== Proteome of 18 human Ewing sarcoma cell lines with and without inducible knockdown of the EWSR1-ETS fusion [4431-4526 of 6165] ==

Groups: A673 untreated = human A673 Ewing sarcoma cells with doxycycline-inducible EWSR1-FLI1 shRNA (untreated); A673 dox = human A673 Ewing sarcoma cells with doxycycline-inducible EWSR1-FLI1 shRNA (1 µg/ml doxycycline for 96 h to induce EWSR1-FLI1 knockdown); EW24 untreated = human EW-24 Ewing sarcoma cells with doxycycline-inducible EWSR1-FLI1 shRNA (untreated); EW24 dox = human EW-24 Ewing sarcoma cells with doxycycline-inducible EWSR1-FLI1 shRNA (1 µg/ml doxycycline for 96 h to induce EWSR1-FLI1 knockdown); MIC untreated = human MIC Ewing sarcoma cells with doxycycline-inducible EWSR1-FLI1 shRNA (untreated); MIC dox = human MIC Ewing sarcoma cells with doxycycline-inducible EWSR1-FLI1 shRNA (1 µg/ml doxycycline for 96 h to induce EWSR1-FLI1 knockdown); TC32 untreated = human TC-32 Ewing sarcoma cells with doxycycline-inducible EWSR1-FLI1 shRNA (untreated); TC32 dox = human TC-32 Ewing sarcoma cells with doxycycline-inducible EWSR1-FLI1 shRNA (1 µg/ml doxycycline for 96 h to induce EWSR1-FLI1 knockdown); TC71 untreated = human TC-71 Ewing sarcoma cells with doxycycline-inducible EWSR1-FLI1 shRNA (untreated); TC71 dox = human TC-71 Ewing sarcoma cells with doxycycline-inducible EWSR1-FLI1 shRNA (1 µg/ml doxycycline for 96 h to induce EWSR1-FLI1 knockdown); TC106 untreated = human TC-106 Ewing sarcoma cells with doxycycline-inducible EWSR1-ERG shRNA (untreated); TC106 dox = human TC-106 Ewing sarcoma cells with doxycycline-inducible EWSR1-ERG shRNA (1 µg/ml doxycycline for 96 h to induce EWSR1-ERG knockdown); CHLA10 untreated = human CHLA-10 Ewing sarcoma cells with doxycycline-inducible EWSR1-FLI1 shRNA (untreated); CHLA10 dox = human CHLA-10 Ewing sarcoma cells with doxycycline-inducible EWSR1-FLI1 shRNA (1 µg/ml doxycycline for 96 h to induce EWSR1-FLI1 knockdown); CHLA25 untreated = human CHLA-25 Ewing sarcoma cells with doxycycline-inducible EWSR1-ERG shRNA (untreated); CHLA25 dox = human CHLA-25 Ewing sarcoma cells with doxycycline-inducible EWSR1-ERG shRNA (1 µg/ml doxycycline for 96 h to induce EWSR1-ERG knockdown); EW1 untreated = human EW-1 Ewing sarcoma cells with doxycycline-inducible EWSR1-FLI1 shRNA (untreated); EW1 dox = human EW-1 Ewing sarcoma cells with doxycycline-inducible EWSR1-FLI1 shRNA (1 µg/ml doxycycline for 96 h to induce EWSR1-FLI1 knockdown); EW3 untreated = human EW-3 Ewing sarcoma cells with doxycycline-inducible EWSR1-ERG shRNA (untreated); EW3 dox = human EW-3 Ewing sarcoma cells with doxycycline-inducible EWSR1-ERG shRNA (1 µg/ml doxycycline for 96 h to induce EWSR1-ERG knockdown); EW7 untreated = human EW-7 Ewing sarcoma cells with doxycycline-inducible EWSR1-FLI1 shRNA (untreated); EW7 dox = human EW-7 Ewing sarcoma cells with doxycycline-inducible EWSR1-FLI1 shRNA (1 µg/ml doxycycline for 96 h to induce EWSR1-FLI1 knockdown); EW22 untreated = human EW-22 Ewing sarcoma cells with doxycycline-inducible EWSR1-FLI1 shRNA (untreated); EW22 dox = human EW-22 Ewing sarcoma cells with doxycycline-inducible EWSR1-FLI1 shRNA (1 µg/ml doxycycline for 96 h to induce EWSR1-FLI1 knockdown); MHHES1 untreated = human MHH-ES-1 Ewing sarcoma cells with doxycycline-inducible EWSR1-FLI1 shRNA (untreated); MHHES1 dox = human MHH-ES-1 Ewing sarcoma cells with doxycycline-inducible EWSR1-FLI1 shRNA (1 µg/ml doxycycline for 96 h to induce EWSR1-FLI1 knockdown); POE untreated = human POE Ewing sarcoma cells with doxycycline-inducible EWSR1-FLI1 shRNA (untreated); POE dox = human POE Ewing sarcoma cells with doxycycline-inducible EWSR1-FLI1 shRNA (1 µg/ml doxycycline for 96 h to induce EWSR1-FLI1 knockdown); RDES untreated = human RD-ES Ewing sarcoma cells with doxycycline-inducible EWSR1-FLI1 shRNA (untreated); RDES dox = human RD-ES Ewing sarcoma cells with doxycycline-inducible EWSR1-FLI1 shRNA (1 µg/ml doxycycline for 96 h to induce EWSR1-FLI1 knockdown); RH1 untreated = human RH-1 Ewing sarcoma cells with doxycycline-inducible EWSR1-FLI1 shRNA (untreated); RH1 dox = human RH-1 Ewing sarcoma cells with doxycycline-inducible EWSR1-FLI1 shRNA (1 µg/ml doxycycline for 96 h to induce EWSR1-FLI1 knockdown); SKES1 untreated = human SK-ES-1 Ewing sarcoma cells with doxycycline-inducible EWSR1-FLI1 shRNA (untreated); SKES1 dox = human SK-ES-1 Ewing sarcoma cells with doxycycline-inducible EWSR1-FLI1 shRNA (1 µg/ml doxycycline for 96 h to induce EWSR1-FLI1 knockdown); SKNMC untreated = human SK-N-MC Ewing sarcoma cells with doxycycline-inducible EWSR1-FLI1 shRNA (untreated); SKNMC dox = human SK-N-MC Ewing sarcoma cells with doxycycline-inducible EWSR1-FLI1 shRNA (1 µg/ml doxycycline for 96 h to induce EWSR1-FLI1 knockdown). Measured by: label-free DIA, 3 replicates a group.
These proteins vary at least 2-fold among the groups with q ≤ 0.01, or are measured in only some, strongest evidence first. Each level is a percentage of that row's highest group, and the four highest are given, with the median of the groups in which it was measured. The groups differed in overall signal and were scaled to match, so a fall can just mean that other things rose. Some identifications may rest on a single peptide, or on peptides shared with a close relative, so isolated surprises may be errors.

{"gene": "HTRA2", "levels": "CHLA10 dox (100), CHLA10 untreated (86), SKES1 dox (74), EW3 dox (60), median of 14 (50)"}
{"gene": "RCOR1", "levels": "A673 dox (100), RDES dox (91), MIC untreated (82), RDES untreated (72), median of 36 (52)"}
{"gene": "PSTPIP1", "levels": "CHLA25 untreated (100), CHLA25 dox (99), EW22 dox (78), EW22 untreated (55), median of 14 (38)"}
{"gene": "DDX39A", "levels": "CHLA10 untreated (100), CHLA10 dox (89), TC106 dox (88), EW7 dox (86), median of 36 (57)"}
{"gene": "MRGBP", "levels": "EW7 untreated (100), EW7 dox (90), RH1 untreated (74), RH1 dox (70), median of 16 (44)"}
{"gene": "SRRM1", "levels": "TC71 untreated (100), EW24 untreated (98), SKES1 dox (95), EW24 dox (93), median of 36 (66)"}
{"gene": "OSBPL10", "levels": "TC106 dox (100), EW24 dox (62), TC106 untreated (56), EW3 dox (51), median of 34 (35)"}
{"gene": "COPZ1", "levels": "A673 dox (100), MHHES1 dox (92), A673 untreated (78), EW24 dox (74), median of 36 (56)"}
{"gene": "FERMT2", "levels": "TC106 dox (100), CHLA25 dox (92), EW7 dox (78), EW3 dox (61), median of 34 (24)"}
{"gene": "SNRNP40", "levels": "CHLA10 dox (100), EW24 dox (99), MIC dox (93), MIC untreated (90), median of 36 (71)"}
{"gene": "RNASEH2C", "levels": "SKNMC untreated (100), SKNMC dox (94), CHLA25 untreated (81), TC106 dox (65), median of 22 (30)"}
{"gene": "HRAS", "levels": "TC32 untreated (100), TC32 dox (34), RH1 dox (3), RH1 untreated (3)"}
{"gene": "ARPP19", "levels": "POE untreated (100), SKNMC dox (92), POE dox (92), CHLA25 untreated (84), median of 30 (50)"}
{"gene": "RINT1", "levels": "EW22 untreated (100), EW22 dox (86), SKES1 untreated (27), RH1 dox (25), median of 10 (24)"}
{"gene": "ZNF217", "levels": "TC71 untreated (100), TC71 dox (97), RH1 dox (84), TC32 dox (76), median of 30 (37)"}
{"gene": "WHRN", "levels": "TC71 untreated (100), RDES dox (92), RDES untreated (89), TC106 dox (89), median of 36 (66)"}
{"gene": "SMC5", "levels": "EW7 untreated (100), EW7 dox (95), TC32 untreated (73), TC32 dox (72), median of 24 (51)"}
{"gene": "XAB2", "levels": "POE dox (100), POE untreated (95), RH1 untreated (92), EW24 dox (88), median of 36 (61)"}
{"gene": "CAND2", "levels": "MIC untreated (100), MIC dox (94), SKNMC dox (80), TC32 untreated (80), median of 26 (47)"}
{"gene": "STRAP", "levels": "POE untreated (100), EW22 untreated (98), SKES1 untreated (95), SKES1 dox (94), median of 36 (65)"}
{"gene": "RPL28", "levels": "TC71 untreated (100), EW22 untreated (91), TC71 dox (90), MHHES1 untreated (90), median of 36 (69)"}
{"gene": "CDKN2AIP", "levels": "MIC dox (100), MIC untreated (94), CHLA10 untreated (80), CHLA10 dox (76), median of 36 (46)"}
{"gene": "CHMP4B", "levels": "RH1 dox (100), EW22 untreated (99), EW22 dox (97), CHLA25 untreated (91), median of 36 (63)"}
{"gene": "GOLGB1", "levels": "EW7 dox (100), EW7 untreated (69), EW22 dox (65), TC71 dox (62), median of 36 (49)"}
{"gene": "COL6A1", "levels": "RH1 dox (100), EW3 dox (77), RH1 untreated (69), POE untreated (69), median of 24 (36)"}
{"gene": "PARN", "levels": "SKNMC dox (100), SKNMC untreated (93), A673 untreated (82), RDES untreated (76), median of 36 (64)"}
{"gene": "MRPL54", "levels": "EW1 dox (100), POE untreated (86), EW1 untreated (86), POE dox (85), median of 34 (62)"}
{"gene": "GOLGA4", "levels": "CHLA25 untreated (100), CHLA25 dox (97), TC106 dox (78), TC106 untreated (74), median of 36 (51)"}
{"gene": "PHLDB2", "levels": "POE dox (100), A673 dox (89), POE untreated (68), RDES untreated (52), median of 12 (40)"}
{"gene": "RPL35", "levels": "TC32 untreated (100), TC32 dox (97), TC71 untreated (96), TC71 dox (94), median of 36 (74)"}
{"gene": "PPIL2", "levels": "TC71 untreated (100), TC71 dox (88), EW1 untreated (68), EW1 dox (51), median of 10 (23)"}
{"gene": "EEF2K", "levels": "TC106 dox (100), TC106 untreated (97), A673 dox (68), EW7 untreated (50), median of 20 (44)"}
{"gene": "RAB10", "levels": "A673 dox (100), EW7 dox (100), EW3 dox (99), CHLA25 dox (96), median of 36 (73)"}
{"gene": "MRPL4", "levels": "RH1 dox (100), EW1 dox (100), RH1 untreated (88), POE untreated (86), median of 36 (76)"}
{"gene": "COQ3", "levels": "MIC dox (100), MIC untreated (71), CHLA10 dox (37), CHLA10 untreated (37), median of 12 (27)"}
{"gene": "CFAP298", "levels": "SKES1 dox (100), SKES1 untreated (99), EW24 untreated (83), EW24 dox (83), median of 16 (70)"}
{"gene": "SSR1", "levels": "A673 dox (100), EW7 dox (96), EW1 dox (90), RDES dox (85), median of 36 (65)"}
{"gene": "POP7", "levels": "CHLA10 untreated (100), MIC untreated (98), TC71 untreated (94), TC32 untreated (86), median of 34 (69)"}
{"gene": "OXR1", "levels": "CHLA25 dox (100), EW3 dox (92), EW22 dox (86), TC106 dox (74), median of 36 (55)"}
{"gene": "EIF2S3", "levels": "TC71 untreated (100), RDES dox (86), A673 untreated (86), RDES untreated (86), median of 36 (62)"}
{"gene": "EMC1", "levels": "A673 dox (100), MHHES1 dox (100), EW1 dox (88), TC71 dox (84), median of 36 (55)"}
{"gene": "PAG1", "levels": "EW3 dox (100), EW3 untreated (60), CHLA10 dox (15), EW24 dox (12), median of 6 (12)"}
{"gene": "PDE5A", "levels": "TC32 dox (100), EW3 dox (72), TC32 untreated (67), EW3 untreated (44), median of 6 (44)"}
{"gene": "NOC2L", "levels": "TC71 untreated (100), TC71 dox (93), EW1 untreated (90), RDES dox (84), median of 36 (60)"}
{"gene": "VAV1", "levels": "CHLA10 untreated (100), TC106 untreated (91), CHLA10 dox (83), TC71 untreated (72), median of 14 (42)"}
{"gene": "OLA1", "levels": "EW7 dox (100), SKNMC untreated (95), EW7 untreated (94), SKNMC dox (86), median of 36 (58)"}
{"gene": "STMN2", "levels": "EW3 dox (100), EW3 untreated (81), MIC untreated (48), MHHES1 untreated (45), median of 36 (23)"}
{"gene": "GET3", "levels": "EW3 dox (100), POE dox (96), CHLA10 dox (90), POE untreated (90), median of 36 (71)"}
{"gene": "IARS1", "levels": "CHLA10 untreated (100), SKES1 dox (95), SKES1 untreated (92), SKNMC untreated (85), median of 36 (71)"}
{"gene": "ZNF384", "levels": "MIC untreated (100), RH1 dox (95), MIC dox (95), RH1 untreated (91), median of 32 (42)"}
{"gene": "INCENP", "levels": "RH1 untreated (100), A673 untreated (100), MHHES1 untreated (81), RH1 dox (77), median of 32 (41)"}
{"gene": "MED24", "levels": "EW7 dox (100), EW22 dox (56), CHLA10 untreated (53), CHLA10 dox (49), median of 32 (28)"}
{"gene": "B4GALT5", "levels": "TC106 dox (100), TC106 untreated (82), A673 dox (78), A673 untreated (71), median of 24 (51)"}
{"gene": "A1BG", "levels": "EW7 dox (100), EW3 dox (82), EW7 untreated (77), EW3 untreated (76), median of 14 (23)"}
{"gene": "RBBP4", "levels": "CHLA10 dox (100), SKES1 untreated (95), EW7 untreated (92), EW22 untreated (90), median of 36 (76)"}
{"gene": "SNX3", "levels": "CHLA25 untreated (100), CHLA25 dox (93), EW3 dox (91), EW7 dox (89), median of 36 (71)"}
{"gene": "CAP1", "levels": "A673 dox (100), MHHES1 untreated (91), MHHES1 dox (89), CHLA25 dox (87), median of 36 (68)"}
{"gene": "ZC3H14", "levels": "SKNMC dox (100), MHHES1 untreated (97), SKNMC untreated (91), MHHES1 dox (83), median of 36 (59)"}
{"gene": "VAMP4", "levels": "EW3 dox (100), CHLA10 dox (91), CHLA10 untreated (89), EW3 untreated (80), median of 14 (61)"}
{"gene": "RABGAP1L", "levels": "EW7 dox (100), SKNMC dox (70), SKNMC untreated (67), TC32 dox (64), median of 32 (48)"}
{"gene": "MYH7", "levels": "POE untreated (100), MIC dox (99), POE dox (94), MIC untreated (91), median of 24 (73)"}
{"gene": "CD163L1", "levels": "TC71 untreated (100), SKNMC untreated (87), POE untreated (85), RDES untreated (85), median of 36 (64)"}
{"gene": "MTX1", "levels": "TC32 untreated (100), CHLA10 dox (99), POE dox (98), SKNMC dox (95), median of 36 (78)"}
{"gene": "RNF170", "levels": "TC71 dox (100), MHHES1 dox (93), CHLA25 dox (80), EW3 dox (79), median of 20 (41)"}
{"gene": "ARHGEF18", "levels": "MHHES1 untreated (100), MHHES1 dox (80), A673 untreated (67), SKES1 untreated (60), median of 26 (32)"}
{"gene": "NEK9", "levels": "TC32 dox (100), TC32 untreated (95), RDES dox (82), TC106 dox (81), median of 26 (51)"}
{"gene": "OFD1", "levels": "A673 dox (100), A673 untreated (40), EW7 untreated (37), EW7 dox (36), median of 8 (30)"}
{"gene": "KIF18A", "levels": "A673 dox (100), RDES dox (58), RDES untreated (57), A673 untreated (7)"}
{"gene": "LEPR", "levels": "A673 dox (100), RDES dox (92), EW24 dox (86), POE untreated (78), median of 22 (43)"}
{"gene": "POLR2E", "levels": "RH1 untreated (100), CHLA10 untreated (97), RH1 dox (88), TC71 untreated (86), median of 36 (67)"}
{"gene": "ECE1", "levels": "RDES dox (100), EW22 dox (55), EW22 untreated (49), RDES untreated (40), median of 10 (35)"}
{"gene": "THOP1", "levels": "CHLA10 dox (100), CHLA10 untreated (99), SKNMC dox (94), SKNMC untreated (90), median of 36 (56)"}
{"gene": "MRPL10", "levels": "SKES1 dox (100), EW7 dox (99), EW22 dox (93), SKES1 untreated (87), median of 36 (60)"}
{"gene": "BASP1", "levels": "TC106 dox (100), EW3 dox (79), EW3 untreated (78), MIC untreated (75), median of 36 (47)"}
{"gene": "LARS1", "levels": "SKNMC untreated (100), SKNMC dox (85), MHHES1 untreated (76), EW7 untreated (74), median of 36 (62)"}
{"gene": "MRPL2", "levels": "MHHES1 dox (100), TC71 untreated (92), RH1 dox (91), POE dox (90), median of 36 (76)"}
{"gene": "REEP6", "levels": "EW1 untreated (100), RH1 dox (96), SKNMC dox (96), EW7 dox (92), median of 30 (51)"}
{"gene": "SSB", "levels": "CHLA10 dox (100), CHLA10 untreated (90), MHHES1 dox (85), TC71 dox (82), median of 36 (65)"}
{"gene": "KSR1", "levels": "EW7 untreated (100), EW7 dox (44), CHLA10 untreated (26), EW3 untreated (10), median of 6 (10)"}
{"gene": "SH3BGRL2", "levels": "A673 dox (100), MHHES1 untreated (93), CHLA10 dox (79), CHLA10 untreated (77), median of 16 (36)"}
{"gene": "RBM8A", "levels": "EW24 dox (100), MHHES1 untreated (98), EW24 untreated (95), CHLA10 untreated (86), median of 36 (62)"}
{"gene": "DUSP23", "levels": "TC32 untreated (100), TC32 dox (83), RDES dox (50), CHLA25 untreated (47), median of 10 (41)"}
{"gene": "PPP6C", "levels": "SKNMC untreated (100), POE untreated (97), SKNMC dox (97), CHLA25 dox (89), median of 36 (66)"}
{"gene": "NUP205", "levels": "EW3 dox (100), TC71 untreated (38), EW1 untreated (36), MHHES1 untreated (35), median of 36 (25)"}
{"gene": "SPATA16", "levels": "RDES dox (100), EW3 dox (93), RDES untreated (89), EW7 dox (88), median of 32 (63)"}
{"gene": "CDH6", "levels": "EW22 dox (100), SKNMC dox (73), CHLA10 dox (67), SKNMC untreated (60), median of 6 (60)"}
{"gene": "BBS4", "levels": "CHLA25 untreated (100), TC106 untreated (88), CHLA25 dox (86), EW24 untreated (82), median of 18 (48)"}
{"gene": "DDOST", "levels": "A673 dox (100), EW24 dox (77), A673 untreated (76), POE untreated (74), median of 36 (60)"}
{"gene": "CUL3", "levels": "CHLA10 dox (100), CHLA10 untreated (94), MHHES1 dox (84), MHHES1 untreated (79), median of 36 (60)"}
{"gene": "HEMK2", "levels": "TC106 dox (100), TC106 untreated (91), CHLA25 untreated (89), EW22 dox (74), median of 18 (45)"}
{"gene": "NACA2", "levels": "TC71 untreated (100), RH1 untreated (98), RH1 dox (97), TC32 untreated (97), median of 36 (63)"}
{"gene": "SF3A2", "levels": "MIC dox (100), MIC untreated (84), POE dox (78), CHLA10 dox (78), median of 36 (61)"}
{"gene": "STMN1", "levels": "EW3 dox (100), EW3 untreated (82), EW7 untreated (44), MIC dox (40), median of 36 (25)"}
{"gene": "DENR", "levels": "POE untreated (100), POE dox (98), MHHES1 untreated (89), TC71 untreated (88), median of 36 (69)"}
{"gene": "GPATCH4", "levels": "RDES dox (100), TC71 dox (99), POE untreated (91), RH1 untreated (87), median of 36 (63)"}
{"gene": "PFDN2", "levels": "TC106 dox (100), CHLA25 untreated (91), TC106 untreated (77), CHLA25 dox (58), median of 36 (38)"}